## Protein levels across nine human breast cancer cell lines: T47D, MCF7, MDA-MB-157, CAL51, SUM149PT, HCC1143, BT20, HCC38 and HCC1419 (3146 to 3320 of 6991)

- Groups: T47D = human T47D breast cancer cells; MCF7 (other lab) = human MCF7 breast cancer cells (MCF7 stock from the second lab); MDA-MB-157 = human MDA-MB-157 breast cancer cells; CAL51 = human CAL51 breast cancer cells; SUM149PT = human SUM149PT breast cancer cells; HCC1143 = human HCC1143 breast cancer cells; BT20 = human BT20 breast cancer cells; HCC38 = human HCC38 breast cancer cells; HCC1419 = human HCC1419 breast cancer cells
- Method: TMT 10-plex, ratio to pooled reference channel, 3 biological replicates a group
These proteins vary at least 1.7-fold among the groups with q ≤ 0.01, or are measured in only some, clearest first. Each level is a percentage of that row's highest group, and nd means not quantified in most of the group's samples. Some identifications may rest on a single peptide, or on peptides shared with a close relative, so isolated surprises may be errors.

| symbol | name | T47D | MCF7 (other lab) | MDA-MB-157 | CAL51 | SUM149PT | HCC1143 | BT20 | HCC38 | HCC1419 |
| --- | --- | --- | --- | --- | --- | --- | --- | --- | --- | --- |
| LARP1B | La-related protein 1B | 43 | 43 | 46 | 66 | 36 | 56 | 53 | 49 | 100 |
| IKBKB | Inhibitor of nuclear factor kappa-B kinase subunit beta | 100 | 48 | 75 | 48 | 64 | 38 | 63 | 62 | 71 |
| EHD3 | EH domain-containing protein 3 | 32 | 34 | 100 | 31 | 47 | 82 | 48 | 43 | 43 |
| AP1S2 | AP-1 complex subunit sigma-2 | 100 | 37 | 48 | 51 | 42 | 56 | 39 | 45 | 54 |
| GRB2 | Growth factor receptor-bound protein 2 | 66 | 100 | 54 | 64 | 45 | 56 | 44 | 54 | 74 |
| MFSD4B | Sodium-dependent glucose transporter 1 | 38 | 51 | 39 | 100 | 37 | 35 | 62 | 24 | 93 |
| PEX19 | Peroxisomal biogenesis factor 19 | 88 | 40 | 54 | 44 | 60 | 52 | 66 | 100 | 79 |
| ATAT1 | Alpha-tubulin N-acetyltransferase 1 | 60 | 40 | 100 | 57 | 56 | 52 | 37 | 42 | 39 |
| WIZ | Protein Wiz | 46 | 54 | 46 | 56 | 45 | 100 | 45 | 47 | 50 |
| LTA4H | Leukotriene A-4 hydrolase | 83 | 64 | 67 | 43 | 69 | 69 | 60 | 73 | 100 |
| GLG1 | Golgi apparatus protein 1 | 92 | 100 | 45 | 71 | 69 | 55 | 77 | 61 | 62 |
| ANO10 | Anoctamin-10 | 76 | 59 | 41 | 42 | 48 | 51 | 55 | 41 | 100 |
| CHD9 | Chromodomain-helicase-DNA-binding protein 9 | 43 | 54 | 48 | 100 | 60 | 59 | 62 | 57 | 52 |
| TRIM38 | E3 ubiquitin-protein ligase TRIM38 | 51 | 44 | 83 | 48 | 100 | 46 | 92 | 88 | 38 |
| BORA | Protein aurora borealis | 40 | 34 | 35 | 98 | 100 | 68 | 87 | 49 | 40 |
| RANBP10 | Ran-binding protein 10 | 64 | 56 | 43 | 54 | 79 | 61 | 100 | 90 | 62 |
| PDSS2 | All trans-polyprenyl-diphosphate synthase PDSS2 | 55 | 86 | 39 | 59 | 45 | 52 | 82 | 48 | 100 |
| PTPN13 | Tyrosine-protein phosphatase non-receptor type 13 | 47 | 54 | 92 | 100 | 59 | 58 | 44 | 62 | 90 |
| FAM83H | Protein FAM83H | 75 | 95 | 51 | 44 | 58 | 89 | 63 | 48 | 100 |
| DDO | D-aspartate oxidase | 100 | 43 | 82 | 31 | 41 | 43 | 84 | 42 | 45 |
| COMMD9 | COMM domain-containing protein 9 | 100 | 48 | 64 | 49 | 67 | 58 | 55 | 44 | 59 |
| PFKM | ATP-dependent 6-phosphofructokinase, muscle type | 100 | 53 | 84 | 78 | 51 | 68 | 34 | 74 | 64 |
| BEND3 | BEN domain containing 3 | 44 | 85 | 55 | 100 | 79 | 78 | 81 | 70 | 52 |
| KIFC1 | Kinesin-like protein KIFC1 | 54 | 59 | 70 | 62 | 86 | 100 | 90 | 85 | 45 |
| L3MBTL3 | Lethal(3)malignant brain tumor-like protein 3 | 100 | 28 | 62 | 49 | 45 | 33 | 27 | 51 | 30 |
| MAP3K5 | Mitogen-activated protein kinase kinase kinase 5 | 29 | 52 | 37 | 31 | 57 | 64 | 43 | 57 | 100 |
| TOMM34 | Mitochondrial import receptor subunit TOM34 | 69 | 46 | 48 | 60 | 79 | 54 | 100 | 85 | 50 |
| RNLS | Renalase | 24 | 32 | 25 | 23 | 24 | 28 | 41 | 59 | 100 |
| GNAI3 | Guanine nucleotide-binding protein G(i) subunit alpha-3 | 44 | 54 | 59 | 47 | 60 | 53 | 100 | 59 | 56 |
| ACBD4 | Acyl-CoA-binding domain-containing protein 4 | 100 | 25 | 34 | 29 | 24 | 52 | 28 | 38 | 51 |
| ITSN1 | Intersectin-1 | 50 | 44 | 90 | 69 | 54 | 51 | 61 | 47 | 100 |
| ARFGAP2 | ADP-ribosylation factor GTPase-activating protein 2 | 100 | 78 | 53 | 50 | 59 | 45 | 52 | 60 | 81 |
| SLC24A3 | Sodium/potassium/calcium exchanger 3 | 91 | 100 | 22 | 20 | 17 | 15 | 20 | 20 | 76 |
| HTATSF1 | 17S U2 SnRNP complex component HTATSF1 | 45 | 90 | 65 | 52 | 65 | 92 | 100 | 76 | 61 |
| ARAF | Serine/threonine-protein kinase A-Raf | 93 | 57 | 100 | 43 | 62 | 46 | 44 | 46 | 68 |
| RGS3 | Regulator of G-protein signaling 3 | 69 | 52 | 37 | 55 | 57 | 65 | 85 | 100 | 59 |
| TRIM65 | E3 ubiquitin-protein ligase TRIM65 | 92 | 54 | 100 | 47 | 58 | 97 | 40 | 61 | 58 |
| CDH11 | Cadherin-11 | 20 | 25 | 76 | 29 | 64 | 100 | 31 | 50 | 24 |
| TRIM5 | Tripartite motif-containing protein 5 | 55 | 51 | 98 | 100 | 40 | 77 | 95 | 98 | 57 |
| LETM1 | Mitochondrial proton/calcium exchanger protein | 68 | 56 | 48 | 47 | 76 | 46 | 83 | 51 | 100 |
| PCIF1 | mRNA (2'-O-methyladenosine-N(6)-)-methyltransferase | 61 | 71 | 48 | 44 | 49 | 57 | 70 | 67 | 100 |
| ATP6V1B2 | V-type proton ATPase subunit B, brain isoform | 100 | 46 | 47 | 53 | 69 | 52 | 49 | 57 | 83 |
| ABCF3 | ATP-binding cassette sub-family F member 3 | 100 | 48 | 54 | 44 | 45 | 50 | 54 | 54 | 65 |
| CUL5 | Cullin-5 | 100 | 45 | 47 | 59 | 57 | 55 | 85 | 73 | 55 |
| C1S | Complement C1s subcomponent | 25 | 25 | 26 | 37 | 49 | 39 | 65 | 100 | 32 |
| PYM1 | Partner of Y14 and mago | 100 | 89 | 56 | 74 | 48 | 66 | 46 | 59 | 89 |
| RHBDF2 | Inactive rhomboid protein 2 | 65 | 53 | 100 | 58 | 66 | 95 | 57 | 89 | 41 |
| ABTB1 | Ankyrin repeat and BTB/POZ domain-containing protein 1 | 32 | 43 | 59 | 40 | 96 | 100 | 60 | 39 | 38 |
| DDX21 | Nucleolar RNA helicase 2 | 80 | 63 | 64 | 94 | 82 | 70 | 78 | 100 | 44 |
| CILK1 | Serine/threonine-protein kinase ICK | 71 | 62 | 53 | 37 | 35 | 55 | 36 | 45 | 100 |
| CLSTN1 | Calsyntenin-1 | 39 | 53 | 100 | 57 | 84 | 62 | 61 | 65 | 72 |
| XPO4 | Exportin-4 | 49 | 53 | 43 | 80 | 63 | 65 | 100 | 73 | 55 |
| CUX1 | cut-like homeobox 1 | 45 | 100 | 61 | 55 | 56 | 49 | 55 | 45 | 72 |
| TOLLIP | Toll-interacting protein | 76 | 49 | 67 | 51 | 45 | 62 | 87 | 48 | 100 |
| ITPA | Inosine triphosphate pyrophosphatase | 74 | 51 | 61 | 46 | 73 | 58 | 72 | 100 | 45 |
| IFT20 | Intraflagellar transport protein 20 homolog | 100 | 51 | 66 | 61 | 51 | 41 | 44 | 60 | 53 |
| ARHGAP31 | Rho GTPase-activating protein 31 | 41 | 36 | 95 | 35 | 100 | 86 | 47 | 52 | 41 |
| PARVA | Alpha-parvin | 57 | 46 | 100 | 91 | 68 | 100 | 95 | 65 | 56 |
| TMEM131L | Transmembrane protein 131-like | 43 | 50 | 58 | 44 | 41 | 51 | 100 | 75 | 43 |
| SDSL | Serine dehydratase-like | 94 | 100 | 52 | 60 | 41 | 57 | 48 | 85 | 41 |
| UBE3B | Ubiquitin-protein ligase E3B | 71 | 50 | 46 | 43 | 39 | 48 | 46 | 55 | 100 |
| CMTM4 | CKLF-like MARVEL transmembrane domain-containing protein 4 | 45 | 46 | 36 | 38 | 75 | 53 | 57 | 39 | 100 |
| CTSV | Cathepsin L2 | 51 | 43 | 52 | 100 | 65 | 98 | 50 | 99 | 51 |
| SLC25A44 | Solute carrier family 25 member 44 | 100 | 51 | 59 | 43 | 53 | 47 | 54 | 46 | 66 |
| YWHAH | 14-3-3 protein eta | 43 | 55 | 59 | 52 | 60 | 100 | 65 | 59 | 59 |
| PRKACA | cAMP-dependent protein kinase catalytic subunit alpha | 54 | 76 | 100 | 47 | 57 | 51 | 44 | 59 | 54 |
| NECAP2 | Adaptin ear-binding coat-associated protein 2 | 52 | 45 | 87 | 56 | 69 | 51 | 64 | 100 | 50 |
| GSTK1 | Glutathione S-transferase kappa 1 | 90 | 67 | 73 | 55 | 43 | 76 | 68 | 46 | 100 |
| SLC52A3 | Solute carrier family 52, riboflavin transporter, member 3 | 100 | 17 | 27 | 23 | 22 | 75 | 64 | 56 | 49 |
| CPLX1 | Complexin-1 | 74 | 83 | 67 | 30 | 32 | 44 | 100 | 33 | 41 |
| BAIAP2 | BAR/IMD domain-containing adapter protein 2 | 81 | 44 | 74 | 60 | 78 | 56 | 63 | 74 | 100 |
| TCF7L1 | Transcription factor 7-like 1 | 44 | 27 | 62 | 100 | 30 | 52 | 28 | 30 | 31 |
| PPME1 | Protein phosphatase methylesterase 1 | 100 | 64 | 82 | 47 | 71 | 52 | 62 | 90 | 46 |
| GOLM1 | Golgi membrane protein 1 | 100 | 40 | 89 | 71 | 72 | 66 | 60 | 81 | 50 |
| DTX4 | E3 ubiquitin-protein ligase DTX4 | 33 | 30 | 42 | 100 | 81 | 52 | 64 | 46 | 65 |
| SGSH | N-sulphoglucosamine sulphohydrolase | 86 | 74 | 100 | 71 | 40 | 53 | 58 | 49 | 80 |
| SYNJ2 | Synaptojanin-2 | 49 | 49 | 66 | 46 | 50 | 100 | 41 | 52 | 80 |
| PPP2R5B | Serine/threonine-protein phosphatase 2A 56 kDa regulatory subunit beta isoform | 64 | 47 | 100 | 36 | 51 | 64 | 59 | 48 | 95 |
| GGPS1 | Geranylgeranyl pyrophosphate synthase | 100 | 49 | 88 | 44 | 86 | 63 | 74 | 59 | 79 |
| UFM1 | Ubiquitin-fold modifier 1 | 64 | 79 | 45 | 51 | 58 | 66 | 100 | 89 | 68 |
| SLC3A2 | Amino acid transporter heavy chain SLC3A2 | 100 | 56 | 50 | 69 | 72 | 64 | 67 | 91 | 45 |
| STOX2 | Storkhead-box protein 2 | 47 | 67 | 50 | 39 | 94 | 92 | 100 | 99 | 70 |
| UQCC3 | Ubiquinol-cytochrome-c reductase complex assembly factor 3 | 46 | 49 | 33 | 40 | 37 | 38 | 38 | 36 | 100 |
| KLF4 | Krueppel-like factor 4 | 27 | 100 | 40 | 34 | 56 | 96 | 68 | 84 | 88 |
| CSGALNACT1 | Chondroitin sulfate N-acetylgalactosaminyltransferase 1 | 25 | 26 | 64 | 28 | 100 | 64 | 87 | 57 | 32 |
| RNF168 | E3 ubiquitin-protein ligase RNF168 | 100 | 59 | 52 | 60 | 60 | 52 | 48 | 46 | 41 |
| COX15 | Heme A synthase COX15 | 100 | 52 | 33 | 45 | 44 | 42 | 35 | 35 | 43 |
| CUTA | Protein CutA | 73 | 49 | 100 | 51 | 74 | 43 | 55 | 49 | 45 |
| SLC8A1 | Sodium/calcium exchanger 1 | 28 | 31 | 100 | 31 | 46 | 38 | 27 | 94 | 38 |
| CDK5RAP3 | CDK5 regulatory subunit-associated protein 3 | 87 | 75 | 58 | 47 | 56 | 57 | 51 | 46 | 100 |
| GMFB | Glia maturation factor beta | 53 | 60 | 44 | 44 | 46 | 62 | 54 | 100 | 45 |
| PRC1 | Protein regulator of cytokinesis 1 | 53 | 78 | 53 | 63 | 100 | 68 | 99 | 68 | 43 |
| WDR73 | Integrator complex assembly factor WDR73 | 73 | 100 | 37 | 70 | 44 | 41 | 48 | 50 | 38 |
| TMCO1 | Calcium load-activated calcium channel | 51 | 52 | 59 | 45 | 61 | 65 | 89 | 63 | 100 |
| CAPRIN1 | Caprin-1 | 75 | 55 | 59 | 69 | 100 | 61 | 77 | 61 | 44 |
| SEMA4D | Semaphorin-4D | 51 | 78 | 39 | 100 | 82 | 66 | 53 | 66 | 71 |
| GRIP1 | Glutamate receptor-interacting protein 1 | 44 | 87 | 37 | 35 | 54 | 100 | 84 | 60 | 37 |
| DGKQ | Diacylglycerol kinase theta | 42 | 64 | 57 | 43 | 47 | 37 | 57 | 40 | 100 |
| AKT1 | RAC-alpha serine/threonine-protein kinase | 61 | 100 | 89 | 48 | 58 | 95 | 50 | 50 | 81 |
| UQCRH | Cytochrome b-c1 complex subunit 6, mitochondrial | 62 | 71 | 64 | 55 | 66 | 55 | 48 | 41 | 100 |
| Mgu | Uroporphyrinogen-III synthase | 62 | 65 | 97 | 61 | 56 | 48 | 34 | 100 | 63 |
| CROT | Peroxisomal carnitine O-octanoyltransferase | 36 | 41 | 42 | 100 | 34 | 41 | 42 | 46 | 28 |
| LCOR | Ligand-dependent corepressor | 49 | 71 | 43 | 100 | 67 | 62 | 45 | 42 | 75 |
| IFT81 | Intraflagellar transport protein 81 homolog | 100 | 63 | 91 | 70 | 44 | 42 | 54 | 34 | 86 |
| ARFIP1 | Arfaptin-1 | 61 | 56 | 47 | 52 | 47 | 53 | 100 | 64 | 95 |
| PSAP | Prosaposin | 56 | 68 | 46 | 51 | 45 | 66 | 58 | 100 | 77 |
| CCDC6 | Coiled-coil domain-containing protein 6 | 82 | 64 | 46 | 53 | 46 | 66 | 56 | 100 | 66 |
| LAMP1 | Lysosome-associated membrane glycoprotein 1 | 87 | 43 | 80 | 62 | 72 | 92 | 75 | 62 | 100 |
| CENPB | Major centromere autoantigen B | 66 | 100 | 60 | 47 | 74 | 54 | 65 | 77 | 43 |
| LSR | Lipolysis-stimulated lipoprotein receptor | 66 | 79 | 46 | 56 | 100 | 92 | 85 | 91 | 67 |
| ABCD3 | ATP-binding cassette sub-family D member 3 | 53 | 48 | 61 | 67 | 58 | 45 | 74 | 75 | 100 |
| CD55 | Complement decay-accelerating factor | 50 | 86 | 44 | 72 | 100 | 71 | 72 | 55 | 47 |
| GRB10 | Growth factor receptor-bound protein 10 | 100 | 36 | 75 | 51 | 41 | 42 | 41 | 37 | 49 |
| C17orf97 | chromosome 17 open reading frame 97 | 72 | 72 | 87 | 100 | 51 | 50 | 50 | 35 | 61 |
| CAT | Catalase | 100 | 54 | 51 | 44 | 71 | 67 | 57 | 48 | 61 |
| ISCA2 | Iron-sulfur cluster assembly 2 homolog, mitochondrial | 100 | 79 | 82 | 71 | 52 | 50 | 42 | 42 | 82 |
| TTC33 | Tetratricopeptide repeat protein 33 | 47 | 40 | 72 | 100 | 52 | 68 | 49 | 40 | 51 |
| HELZ2 | 3'-5' exoribonuclease HELZ2 | 47 | 94 | 72 | 44 | 100 | 70 | 72 | 76 | 53 |
| MYO19 | myosin XIX | 100 | 59 | 48 | 53 | 34 | 42 | 52 | 49 | 59 |
| PCGF2 | polycomb group ring finger 2 | 100 | 46 | 70 | 78 | 45 | 60 | 41 | 75 | 40 |
| PLEKHA5 | Pleckstrin homology domain-containing family A member 5 | 47 | 53 | 72 | 53 | 100 | 74 | 46 | 61 | 58 |
| RAB27A | Ras-related protein Rab-27A | 60 | 58 | 74 | 97 | 45 | 100 | 62 | 58 | 67 |
| MTSS1 | Protein MTSS 1 | 29 | 55 | 21 | 31 | 36 | 43 | 37 | 44 | 100 |
| PACS2 | Phosphofurin acidic cluster sorting protein 2 | 48 | 82 | 73 | 38 | 41 | 100 | 36 | 46 | 56 |
| TCTN2 | Tectonic-2 | 50 | 65 | 49 | 100 | 47 | 87 | 37 | 78 | 34 |
| ZBTB44 | Zinc finger and BTB domain-containing protein 44 | 59 | 31 | 40 | 100 | 45 | 62 | 51 | 34 | 39 |
| WBP4 | WW domain-binding protein 4 | 45 | 75 | 39 | 100 | 82 | 63 | 97 | 75 | 49 |
| TIPIN | TIMELESS-interacting protein | 72 | 92 | 44 | 100 | 55 | 59 | 52 | 65 | 33 |
| SYNGR1 | Synaptogyrin-1 | 51 | 39 | 61 | 60 | 35 | 47 | 40 | 40 | 100 |
| NCKAP5L | Nck-associated protein 5-like | 100 | 43 | 74 | 49 | 47 | 55 | 74 | 54 | 53 |
| PPP1R3B | Protein phosphatase 1 regulatory subunit 3B | 58 | 33 | 32 | 100 | 31 | 51 | 25 | 61 | 60 |
| RPUSD2 | Pseudouridylate synthase RPUSD2 | 64 | 47 | 66 | 76 | 100 | 70 | 80 | 81 | 45 |
| COQ7 | NADPH-dependent 3-demethoxyubiquinone 3-hydroxylase, mitochondrial | 92 | 81 | 46 | 60 | 45 | 45 | 48 | 50 | 100 |
| EHBP1 | EH domain-binding protein 1 | 47 | 53 | 100 | 69 | 81 | 99 | 91 | 76 | 53 |
| CRAMP1 | Protein cramped-like | 69 | 100 | 56 | 73 | 38 | 63 | 71 | 77 | 90 |
| ARID2 | AT-rich interactive domain-containing protein 2 | 90 | 100 | 57 | 92 | 63 | 55 | 56 | 46 | 69 |
| IGSF3 | Immunoglobulin superfamily member 3 | 73 | 80 | 55 | 39 | 56 | 62 | 100 | 54 | 61 |
| RIC8A | Chaperone Ric-8A | 44 | 54 | 82 | 61 | 66 | 66 | 100 | 57 | 71 |
| RGPD8 | RANBP2-like and GRIP domain-containing protein 8 | 34 | 33 | 66 | 16 | 100 | 38 | 36 | 88 | 38 |
| PHLPP1 | PH domain leucine-rich repeat-containing protein phosphatase 1 | 41 | 39 | 40 | 70 | 49 | 100 | 38 | 66 | 40 |
| RALGAPA1 | Ral GTPase-activating protein subunit alpha-1 | 98 | 57 | 54 | 46 | 45 | 51 | 53 | 56 | 100 |
| OBSL1 | Obscurin-like protein 1 | 46 | 58 | 79 | 97 | 100 | 86 | 98 | 86 | 66 |
| ADAM10 | Disintegrin and metalloproteinase domain-containing protein 10 | 53 | 60 | 57 | 100 | 47 | 95 | 91 | 66 | 61 |
| GSDMD | Gasdermin-D | 100 | 37 | 76 | 45 | 53 | 81 | 74 | 47 | 40 |
| NCAPD2 | Condensin complex subunit 1 | 55 | 60 | 56 | 100 | 72 | 74 | 90 | 75 | 45 |
| NT5C2 | Cytosolic purine 5'-nucleotidase | 47 | 96 | 59 | 85 | 100 | 92 | 49 | 65 | 52 |
| UACA | Uveal autoantigen with coiled-coil domains and ankyrin repeats | 69 | 71 | 100 | 46 | 53 | 83 | 49 | 73 | 54 |
| CETN2 | centrin, EF-hand protein, 2 | 56 | 100 | 42 | 55 | 62 | 39 | 47 | 54 | 61 |
| DTNA | Dystrobrevin alpha | 76 | 100 | 33 | 32 | 63 | 45 | 34 | 37 | 37 |
| PSMC3IP | Homologous-pairing protein 2 homolog | 64 | 67 | 51 | 100 | 58 | 50 | 50 | 69 | 34 |
| PCDH1 | Protocadherin-1 | 76 | 88 | 41 | 46 | 100 | 76 | 89 | 66 | 72 |
| MPRIP | Myosin phosphatase Rho-interacting protein | 52 | 46 | 75 | 52 | 64 | 60 | 100 | 60 | 93 |
| PSMG3 | Proteasome assembly chaperone 3 | 85 | 50 | 100 | 64 | 63 | 35 | 47 | 72 | 36 |
| NDUFAB1 | Acyl carrier protein, mitochondrial | 95 | 100 | 61 | 57 | 62 | 40 | 46 | 68 | 80 |
| CRYL1 | Lambda-crystallin homolog | 51 | 52 | 30 | 37 | 28 | 48 | 34 | 32 | 100 |
| ACAD8 | Isobutyryl-CoA dehydrogenase, mitochondrial | 100 | 63 | 57 | 58 | 60 | 41 | 89 | 42 | 54 |
| EDARADD | Ectodysplasin-A receptor-associated adapter protein | 67 | 20 | 48 | 16 | 100 | 25 | 29 | 38 | 31 |
| FTSJ3 | pre-rRNA 2'-O-ribose RNA methyltransferase FTSJ3 | 62 | 100 | 67 | 61 | 51 | 59 | 48 | 49 | 45 |
| NMRAL1 | NmrA-like family domain-containing protein 1 | 81 | 69 | 65 | 46 | 48 | 46 | 100 | 81 | 72 |
| STAT5B | Signal transducer and activator of transcription 5B | 100 | 72 | 95 | 57 | 67 | 41 | 58 | 78 | 43 |
| ONECUT2 | One cut domain family member 2 | 36 | 42 | 32 | 44 | 100 | 25 | 37 | 20 | 100 |
| SLC35A2 | UDP-galactose translocator | 75 | 54 | 72 | 32 | 66 | 47 | 63 | 43 | 100 |
| ANKRD50 | Ankyrin repeat domain-containing protein 50 | 47 | 100 | 81 | 53 | 43 | 43 | 51 | 57 | 75 |
| STAT1 | Signal transducer and activator of transcription 1-alpha/beta | 55 | 82 | 66 | 48 | 64 | 49 | 99 | 100 | 50 |
| PHB2 | Prohibitin-2 | 46 | 68 | 54 | 90 | 100 | 57 | 90 | 63 | 76 |
| GAMT | Guanidinoacetate N-methyltransferase | 100 | 42 | 63 | 60 | 35 | 72 | 43 | 46 | 84 |
| IRGQ | Immunity-related GTPase family Q protein | 49 | 60 | 47 | 57 | 51 | 52 | 72 | 45 | 100 |
| DCPS | m7GpppX diphosphatase | 100 | 54 | 63 | 51 | 77 | 69 | 93 | 46 | 57 |
| RHOG | Rho-related GTP-binding protein RhoG | 66 | 43 | 100 | 58 | 84 | 74 | 93 | 69 | 64 |
| FAM161A | Protein FAM161A | 35 | 58 | 71 | 76 | 70 | 100 | 62 | 64 | 45 |
| PANK1 | Pantothenate kinase 1 | 39 | 49 | 45 | 100 | 44 | 43 | 44 | 33 | 49 |
| DICER1 | Endoribonuclease Dicer | 45 | 78 | 52 | 100 | 56 | 58 | 58 | 51 | 58 |
| APRT | Adenine phosphoribosyltransferase | 100 | 83 | 46 | 61 | 76 | 67 | 82 | 83 | 49 |
| B4GAT1 | Beta-1,4-glucuronyltransferase 1 | 100 | 49 | 62 | 63 | 44 | 47 | 44 | 39 | 56 |
| NHSL1 | NHS-like protein 1 | 49 | 79 | 43 | 71 | 59 | 100 | 91 | 73 | 86 |